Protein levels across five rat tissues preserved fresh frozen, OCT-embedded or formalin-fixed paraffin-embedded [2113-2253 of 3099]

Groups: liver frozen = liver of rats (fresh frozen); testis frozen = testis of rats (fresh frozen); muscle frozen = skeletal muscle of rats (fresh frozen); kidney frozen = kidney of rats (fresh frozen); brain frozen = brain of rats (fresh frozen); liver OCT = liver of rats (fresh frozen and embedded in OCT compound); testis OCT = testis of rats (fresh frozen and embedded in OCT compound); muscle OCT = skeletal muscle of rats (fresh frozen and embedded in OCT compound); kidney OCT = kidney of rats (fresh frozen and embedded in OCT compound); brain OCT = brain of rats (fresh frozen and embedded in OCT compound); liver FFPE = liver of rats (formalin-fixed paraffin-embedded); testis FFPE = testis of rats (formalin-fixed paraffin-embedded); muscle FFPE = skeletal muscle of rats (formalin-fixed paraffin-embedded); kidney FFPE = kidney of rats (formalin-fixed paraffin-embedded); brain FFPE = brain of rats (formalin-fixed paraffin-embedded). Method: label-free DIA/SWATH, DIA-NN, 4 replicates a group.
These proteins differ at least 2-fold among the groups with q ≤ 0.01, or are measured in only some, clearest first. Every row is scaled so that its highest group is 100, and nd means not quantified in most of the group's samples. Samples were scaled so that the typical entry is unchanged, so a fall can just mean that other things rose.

| gene | liver frozen | testis frozen | muscle frozen | kidney frozen | brain frozen | liver OCT | testis OCT | muscle OCT | kidney OCT | brain OCT | liver FFPE | testis FFPE | muscle FFPE | kidney FFPE | brain FFPE |
| --- | --- | --- | --- | --- | --- | --- | --- | --- | --- | --- | --- | --- | --- | --- | --- |
| Lifr | 100 | 10 | 23 | nd | 15 | nd | nd | nd | nd | nd | nd | nd | nd | nd | nd |
| Trim3 | nd | nd | nd | 21 | 65 | nd | nd | nd | 15 | 72 | 18 | nd | nd | 27 | 100 |
| Lgals9 | 100 | nd | nd | 23 | 16 | 79 | nd | nd | 17 | nd | 67 | nd | nd | nd | 33 |
| Fhl2 | 29 | 27 | nd | 82 | 51 | 33 | 38 | nd | 100 | 53 | 52 | 95 | nd | 86 | 82 |
| Tspan2 | nd | nd | nd | nd | 100 | nd | nd | nd | nd | 52 | nd | nd | nd | nd | 16 |
| Syt1 | nd | nd | nd | nd | 43 | nd | nd | nd | nd | 100 | nd | nd | nd | nd | 17 |
| Add2 | 7 | nd | nd | 27 | 66 | 7 | nd | nd | nd | 100 | nd | nd | nd | 11 | 55 |
| Nptx1 | nd | nd | nd | nd | 24 | nd | 32 | nd | 100 | 38 | nd | nd | nd | nd | 9 |
| Ap3m2 | nd | 6 | nd | nd | 79 | 57 | 24 | nd | nd | 100 | 59 | 33 | nd | 69 | 86 |
| Nxf1 | nd | 51 | nd | 21 | nd | nd | 39 | nd | 18 | nd | 37 | 100 | nd | 50 | 34 |
| Cadps | nd | nd | nd | nd | 88 | nd | nd | nd | nd | 100 | nd | 70 | nd | 17 | 59 |
| Slc12a9 | nd | 28 | nd | 68 | 100 | nd | nd | nd | 24 | 79 | 36 | 96 | nd | 75 | 91 |
| Ptpmt1 | 29 | 82 | 53 | 48 | 50 | 43 | 100 | nd | 45 | 44 | 47 | 66 | nd | 62 | 61 |
| Sv2c | nd | nd | nd | nd | 100 | nd | nd | nd | nd | 19 | nd | nd | nd | nd | 49 |
| Twf1 | 49 | 74 | 65 | 100 | 61 | 50 | 83 | nd | 94 | 76 | 44 | 60 | nd | 50 | 39 |
| Hint3 | 53 | 39 | 60 | 57 | 79 | 36 | 28 | nd | 39 | 69 | 45 | 41 | nd | 36 | 100 |
| Cspg4 | nd | 16 | nd | 26 | 58 | nd | 23 | nd | nd | 54 | nd | 31 | nd | 91 | 100 |
| Pex3 | 77 | 100 | nd | 19 | nd | 46 | 79 | nd | nd | nd | 64 | 77 | nd | nd | nd |
| Csnk1d | 49 | 59 | nd | 30 | 64 | 36 | 53 | nd | 41 | 72 | 34 | 100 | nd | 37 | 88 |
| Srsf9 | nd | 65 | nd | 11 | nd | nd | 62 | nd | 13 | nd | 15 | 100 | nd | nd | 44 |
| Olfml3 | nd | nd | nd | 61 | nd | nd | 18 | nd | 61 | nd | nd | 23 | nd | 100 | nd |
| Pi4k2a | 12 | 29 | nd | 27 | 73 | 51 | 28 | nd | 30 | 59 | 34 | 100 | nd | 60 | 81 |
| Taf9 | nd | 66 | nd | 12 | nd | nd | 62 | nd | nd | nd | 24 | 100 | nd | nd | nd |
| Cfap298 | nd | 100 | nd | nd | nd | nd | 82 | nd | 13 | nd | nd | 68 | nd | nd | nd |
| Vamp7 | 34 | 36 | nd | 84 | 79 | 50 | 47 | nd | 75 | 100 | 53 | 37 | nd | 47 | 84 |
| Ppm1a | 65 | 34 | 88 | 29 | 78 | 71 | 29 | nd | 28 | 68 | 80 | 35 | 100 | 34 | 80 |
| Gsta6 | 27 | 100 | nd | 25 | 22 | 31 | 92 | 26 | 32 | 21 | 26 | 63 | nd | 22 | 23 |
| Nup93 | 32 | 66 | nd | 32 | 26 | 28 | 66 | 100 | 38 | 38 | 47 | 80 | nd | 60 | 64 |
| Stat5b | 100 | 21 | 92 | 48 | 49 | 81 | 30 | 64 | 54 | 27 | 71 | nd | nd | 60 | 92 |
| Ccdc47 | 100 | 48 | 97 | 50 | 45 | 92 | 40 | nd | 65 | 44 | 91 | 30 | nd | 30 | 62 |
| Spink2 | nd | 92 | nd | nd | nd | nd | 100 | nd | nd | nd | nd | 31 | nd | nd | nd |
| Celf1 | 55 | 78 | nd | 65 | 53 | 58 | 82 | 35 | 57 | 74 | 100 | 97 | nd | 64 | 89 |
| Prune2 | nd | nd | nd | nd | 28 | nd | nd | nd | nd | 60 | nd | nd | nd | nd | 100 |
| Rbm4b | 32 | 83 | nd | 33 | 60 | 28 | 94 | nd | 27 | 34 | nd | 100 | nd | nd | nd |
| Fam210a | 37 | 11 | 100 | 53 | 57 | 41 | 15 | 72 | 47 | 41 | 22 | nd | nd | 35 | 28 |
| Huwe1 | 23 | 46 | nd | 23 | 54 | nd | 46 | nd | nd | 56 | nd | 100 | nd | nd | 94 |
| Mrpl46 | 40 | 26 | 79 | 48 | 37 | 33 | 15 | nd | 52 | 20 | 91 | 85 | nd | nd | 100 |
| Kif22 | 32 | 18 | nd | 94 | nd | 93 | nd | nd | 83 | nd | nd | 100 | nd | nd | nd |
| Exoc4 | 52 | 46 | 38 | 57 | 86 | 43 | 57 | 66 | 60 | 100 | nd | 63 | 31 | 94 | 67 |
| Ccdc22 | 67 | 27 | nd | 76 | 85 | 86 | 40 | nd | 82 | 80 | 79 | 53 | nd | 100 | 95 |
| Cnrip1 | nd | nd | nd | nd | 54 | nd | nd | nd | nd | 100 | nd | nd | nd | nd | 28 |
| Steap3 | 63 | 24 | nd | nd | 22 | 58 | 24 | nd | nd | 33 | 100 | 23 | nd | nd | nd |
| Trip10 | nd | nd | 71 | nd | nd | nd | nd | 100 | nd | 20 | nd | nd | 98 | nd | nd |
| Atp6ap1 | nd | nd | nd | 37 | 60 | nd | nd | nd | 44 | 100 | nd | 45 | nd | 25 | 65 |
| Abcf1 | 68 | 75 | 69 | 45 | 31 | 51 | 78 | nd | 39 | 37 | 86 | 97 | 100 | 52 | 42 |
| Grb14 | 45 | 31 | nd | nd | 58 | 68 | 24 | nd | nd | 46 | 100 | 30 | nd | nd | 34 |
| Nol3 | nd | nd | 53 | nd | 32 | nd | nd | 70 | nd | 22 | nd | nd | 100 | nd | 37 |
| Fscb | nd | 100 | nd | nd | 18 | nd | 86 | nd | 35 | nd | nd | 94 | nd | nd | nd |
| Dcaf11 | 51 | 29 | nd | 27 | nd | 65 | 32 | nd | 21 | nd | 100 | 29 | nd | nd | nd |
| Hnrnpa1 | 36 | 63 | 30 | 39 | 76 | 23 | 47 | 60 | 35 | 72 | 34 | 67 | 24 | 42 | 100 |
| Qars1 | 48 | 64 | 58 | 55 | 42 | 54 | 67 | 53 | 54 | 41 | 81 | 100 | 83 | 68 | 50 |
| Tmem214 | 100 | 19 | nd | 37 | nd | 94 | 30 | nd | nd | nd | 76 | nd | nd | nd | nd |
| Ccdc65 | 14 | 25 | nd | nd | 98 | nd | 32 | nd | 27 | nd | nd | 42 | nd | 41 | 100 |
| U2af1l4 | 36 | 100 | nd | 35 | 38 | 31 | 96 | nd | 34 | 38 | 25 | 77 | nd | 27 | 63 |
| Etnk2 | nd | nd | nd | nd | nd | 82 | 11 | nd | nd | nd | 100 | 37 | nd | nd | nd |
| Cdv3 | 72 | 100 | 68 | 35 | 50 | 68 | 87 | 48 | 44 | 51 | 59 | 72 | nd | 31 | 49 |
| Slc1a6 | 13 | nd | nd | nd | nd | nd | nd | nd | nd | nd | nd | nd | nd | nd | 100 |
| Iqcd | 93 | 36 | nd | 44 | nd | 100 | 58 | nd | 57 | nd | 55 | 31 | nd | 28 | 13 |
| Wdr5 | 29 | 72 | nd | 35 | 36 | 13 | 68 | nd | 47 | nd | 61 | 100 | nd | nd | 85 |
| Olfml1 | nd | nd | nd | 96 | nd | nd | 26 | nd | 87 | nd | nd | nd | 100 | 87 | nd |
| Slc8a1 | nd | nd | nd | 31 | 100 | nd | nd | nd | 20 | 93 | nd | nd | nd | 21 | 75 |
| Mrpl24 | nd | 34 | nd | 53 | 39 | 26 | 32 | nd | 44 | 31 | 56 | 80 | nd | 100 | 72 |
| Vps35l | 28 | 18 | nd | 41 | 48 | 33 | 34 | nd | 46 | 57 | 85 | 49 | nd | 100 | 66 |
| Msrb2 | 100 | 79 | nd | 80 | 56 | 44 | 65 | nd | 71 | 45 | 39 | 60 | nd | 42 | 38 |
| Bcas1 | nd | nd | nd | nd | 100 | nd | nd | nd | nd | 35 | nd | nd | nd | nd | 26 |
| Mxra8 | nd | nd | 38 | 11 | nd | nd | nd | nd | nd | nd | nd | nd | 100 | nd | nd |
| G6pc1 | 25 | nd | nd | 100 | nd | 78 | nd | nd | 87 | nd | 65 | nd | nd | 25 | nd |
| Gga3 | nd | 25 | nd | 44 | 80 | nd | 35 | nd | 35 | 100 | nd | nd | nd | nd | 34 |
| Prrc1 | 100 | 39 | 48 | 38 | 29 | 72 | 32 | nd | 47 | 33 | 51 | 34 | nd | 52 | nd |
| Psd | nd | nd | nd | nd | 13 | nd | nd | nd | nd | 100 | nd | nd | nd | nd | nd |
| Nfia | 100 | 36 | nd | 55 | 28 | 83 | 20 | nd | 45 | 47 | 90 | nd | nd | 44 | 31 |
| Atg3 | 100 | 74 | nd | 45 | 93 | 61 | 65 | nd | 33 | 94 | 56 | 54 | nd | nd | 52 |
| Uso1 | 100 | 45 | 33 | 53 | 45 | 77 | 45 | 41 | 50 | 46 | 71 | 53 | 33 | 51 | 48 |
| Usp11 | nd | 51 | nd | nd | 29 | nd | 67 | nd | nd | 53 | nd | 100 | nd | nd | 47 |
| Yars1 | 100 | 61 | 72 | 40 | 91 | 79 | 56 | 61 | 36 | 76 | 69 | 46 | 39 | 30 | 71 |
| Sec16b | 80 | nd | nd | nd | nd | 74 | nd | nd | nd | nd | 63 | 30 | 51 | 95 | 100 |
| Acot8 | 55 | 55 | nd | 72 | 32 | 51 | 41 | nd | 72 | 31 | 62 | 65 | nd | 100 | 39 |
| Lrpprc | 42 | 43 | 65 | 100 | 60 | 47 | 45 | 61 | 90 | 53 | 39 | 47 | 51 | 80 | 49 |
| Lysmd1 | nd | nd | nd | nd | 82 | nd | 19 | nd | nd | 100 | nd | nd | nd | nd | 44 |
| Copb1 | 100 | 69 | 74 | 66 | 37 | 85 | 70 | 34 | 63 | 40 | 49 | 62 | nd | 59 | 40 |
| Epn2 | 34 | 17 | 100 | 20 | 69 | nd | 18 | nd | 24 | 66 | 29 | 21 | nd | 59 | 49 |
| Prkcg | nd | 10 | nd | 10 | 52 | nd | nd | nd | nd | 100 | nd | nd | nd | 33 | 61 |
| Aebp1 | nd | 19 | nd | 75 | nd | nd | 19 | nd | 50 | nd | nd | 28 | nd | 100 | nd |
| Gls2 | 54 | nd | nd | nd | 34 | 76 | nd | nd | nd | 67 | 100 | nd | nd | nd | nd |
| Cpb2 | 26 | 39 | nd | 67 | nd | 51 | 68 | nd | 49 | nd | 97 | 93 | nd | 100 | nd |
| Akr1d1 | 14 | 11 | nd | 40 | 30 | 100 | 14 | nd | 22 | 19 | 61 | nd | nd | 24 | nd |
| Nop58 | 41 | 48 | nd | 43 | 37 | 44 | 52 | nd | 41 | 29 | 63 | 100 | nd | 75 | 65 |
| Gdpd1 | nd | 100 | 33 | nd | 76 | nd | 82 | nd | nd | 71 | nd | 77 | nd | nd | 70 |
| Aimp2 | 44 | 98 | 52 | 32 | 32 | 43 | 95 | 78 | 45 | 47 | 43 | 100 | 69 | 53 | 34 |
| Hpcal1 | 23 | 34 | nd | 74 | 100 | 16 | 45 | nd | 72 | 75 | nd | 14 | nd | 13 | 85 |
| Cd82 | 22 | nd | nd | 22 | 100 | nd | nd | nd | 26 | 73 | nd | nd | nd | nd | nd |
| Plcg1 | 28 | 30 | nd | 26 | 75 | 31 | 34 | nd | 33 | 61 | 65 | 74 | nd | nd | 100 |
| Vcan | nd | nd | nd | nd | 64 | nd | nd | nd | nd | 54 | nd | nd | 20 | nd | 100 |
| Hmga1 | nd | 100 | nd | 48 | 81 | 20 | 78 | nd | 53 | 79 | 22 | 54 | nd | nd | 73 |
| Agps | nd | 43 | nd | 20 | 44 | nd | 42 | nd | 27 | 35 | nd | 100 | nd | 72 | 70 |
| Elac2 | 47 | 35 | nd | 32 | 17 | 44 | 25 | nd | 27 | nd | 75 | 56 | nd | nd | 100 |
| Lsr | 100 | 43 | nd | 32 | nd | 47 | 31 | nd | 39 | nd | 71 | 41 | nd | nd | nd |
| Ttyh1 | nd | nd | nd | nd | 38 | nd | nd | nd | nd | 63 | nd | nd | nd | nd | 100 |
| Dpysl5 | 7 | 14 | nd | 39 | 100 | nd | 14 | nd | nd | 55 | nd | 18 | nd | 93 | 78 |
| Fbp2 | nd | nd | 28 | nd | nd | nd | nd | 100 | nd | nd | nd | nd | 45 | nd | nd |
| A1cf | 71 | 100 | nd | 19 | nd | 61 | nd | nd | 22 | nd | 69 | nd | nd | 16 | nd |
| Mcts1 | 52 | 36 | 65 | 34 | 66 | 50 | 45 | 100 | 44 | 94 | 36 | 39 | nd | 28 | 65 |
| Rabggtb | 51 | 24 | 100 | 38 | 88 | 47 | 31 | nd | 34 | 86 | 46 | nd | nd | 29 | 64 |
| Stx4 | 47 | 27 | 39 | 81 | 100 | 36 | 37 | 68 | 77 | 69 | nd | 30 | nd | 50 | 67 |
| Cr1l | 44 | 36 | nd | 100 | 32 | 88 | 33 | nd | 90 | 59 | 43 | nd | nd | nd | nd |
| Rab8a | 58 | 47 | nd | 95 | 67 | 62 | 61 | 27 | 100 | 73 | 54 | 44 | nd | 62 | 37 |
| Cyp2d4 | 44 | nd | nd | 17 | nd | 87 | nd | nd | 25 | 13 | 100 | nd | nd | 41 | 33 |
| Strn3 | 29 | 29 | 100 | 23 | 49 | 32 | 30 | 73 | 34 | 71 | 34 | 35 | nd | 46 | 74 |
| Mapkapk3 | 34 | 36 | 100 | 33 | nd | 20 | 38 | nd | 43 | nd | 38 | 58 | nd | 75 | nd |
| Gria2 | nd | nd | 100 | 43 | 15 | nd | 28 | 74 | 22 | 58 | nd | 41 | 55 | 34 | 29 |
| Orc4 | 12 | nd | nd | nd | nd | nd | nd | nd | 100 | nd | nd | nd | nd | nd | nd |
| Ntmt1 | nd | 23 | 74 | nd | nd | nd | 28 | 100 | 20 | 15 | nd | 49 | 77 | nd | 62 |
| Oxct2a | nd | 97 | nd | nd | 9 | nd | 100 | nd | nd | 7 | nd | 62 | nd | nd | nd |
| Ythdc1 | 17 | 50 | nd | nd | nd | nd | 70 | nd | 39 | nd | nd | 100 | nd | 42 | nd |
| Sf3a2 | 48 | 100 | nd | 36 | 27 | 29 | 73 | nd | 32 | 23 | 52 | 94 | nd | 60 | 71 |
| Nup85 | 15 | 37 | nd | 100 | 42 | 73 | 46 | nd | 98 | 59 | 60 | 68 | nd | 29 | 47 |
| Atg5 | 22 | 36 | nd | 31 | 100 | 18 | 35 | nd | 46 | 81 | nd | 27 | nd | nd | 76 |
| Pdpk1 | 18 | 30 | nd | 23 | 80 | nd | 42 | nd | nd | 100 | nd | nd | nd | nd | 35 |
| Wasl | 39 | 45 | nd | 48 | 98 | 38 | 48 | nd | 46 | 100 | 52 | 59 | nd | 32 | 61 |
| Tsg101 | 29 | 54 | 87 | 40 | 80 | 39 | 71 | nd | 47 | 100 | 37 | 65 | nd | 45 | 78 |
| Cdk7 | nd | 19 | nd | nd | nd | nd | 25 | nd | nd | nd | 24 | 100 | nd | nd | nd |
| Man2c1 | 39 | 56 | 41 | 48 | 40 | 53 | 63 | 40 | 52 | 45 | 68 | 100 | 98 | 74 | 61 |
| Abcb9 | 93 | 39 | nd | 61 | 33 | 100 | 75 | nd | 77 | 19 | nd | nd | nd | nd | 46 |
| Pts | 57 | 21 | nd | 100 | 47 | 72 | 77 | nd | 89 | nd | 88 | 33 | nd | 84 | 63 |
| Plin1 | nd | nd | nd | nd | nd | nd | 17 | 100 | nd | nd | nd | nd | nd | nd | nd |
| Rapgef2 | nd | nd | nd | nd | 51 | nd | 13 | nd | nd | 100 | nd | nd | nd | nd | 48 |
| Yrdc | nd | 63 | nd | nd | 26 | nd | 82 | nd | nd | 25 | nd | 100 | nd | nd | nd |
| Ero1a | 100 | 95 | 87 | 45 | 77 | 97 | 95 | nd | 33 | 79 | 74 | 89 | nd | 33 | 71 |
| Pir | 31 | 90 | 73 | 49 | 81 | 61 | 90 | nd | 36 | 77 | 71 | 84 | nd | 73 | 100 |
| Snx1 | 53 | 97 | nd | 100 | 91 | 48 | 74 | nd | 100 | 82 | 52 | 73 | nd | 97 | 72 |
| Diaph1 | 63 | 73 | 99 | 67 | 45 | 83 | 66 | 29 | 61 | 48 | 100 | 100 | nd | 80 | 96 |
| Mbnl2 | 70 | 33 | 100 | 91 | 75 | 79 | 32 | 100 | 82 | 60 | 72 | 32 | nd | 57 | 41 |
| Ccdc50 | nd | nd | nd | nd | 100 | 11 | 12 | nd | nd | 42 | nd | nd | nd | nd | nd |
| Ufc1 | 80 | 58 | nd | 51 | 62 | 100 | 71 | 55 | 52 | 54 | 59 | 59 | nd | 38 | 45 |
| Rbbp9 | 72 | 56 | nd | 58 | 46 | 71 | 47 | nd | 71 | 47 | 100 | 42 | nd | 76 | 59 |
| Arl2bp | nd | 100 | nd | nd | 19 | nd | 92 | nd | nd | nd | nd | 96 | nd | nd | 35 |
| Lmnb1 | 46 | 88 | 97 | 75 | 66 | 43 | 87 | 70 | 71 | 51 | 42 | 90 | 67 | 80 | 100 |
| Eif2b3 | 35 | 77 | nd | 41 | 39 | 39 | 78 | 43 | 35 | 43 | 48 | 100 | nd | 39 | 43 |
| Rilpl1 | nd | 18 | nd | 37 | 77 | nd | nd | nd | 35 | 100 | nd | nd | nd | nd | 72 |
| Gchfr | 34 | nd | nd | 43 | nd | 63 | nd | nd | 47 | nd | 100 | nd | nd | 57 | nd |
| Nptxr | nd | nd | nd | nd | 30 | nd | nd | nd | nd | 100 | 19 | nd | nd | nd | 41 |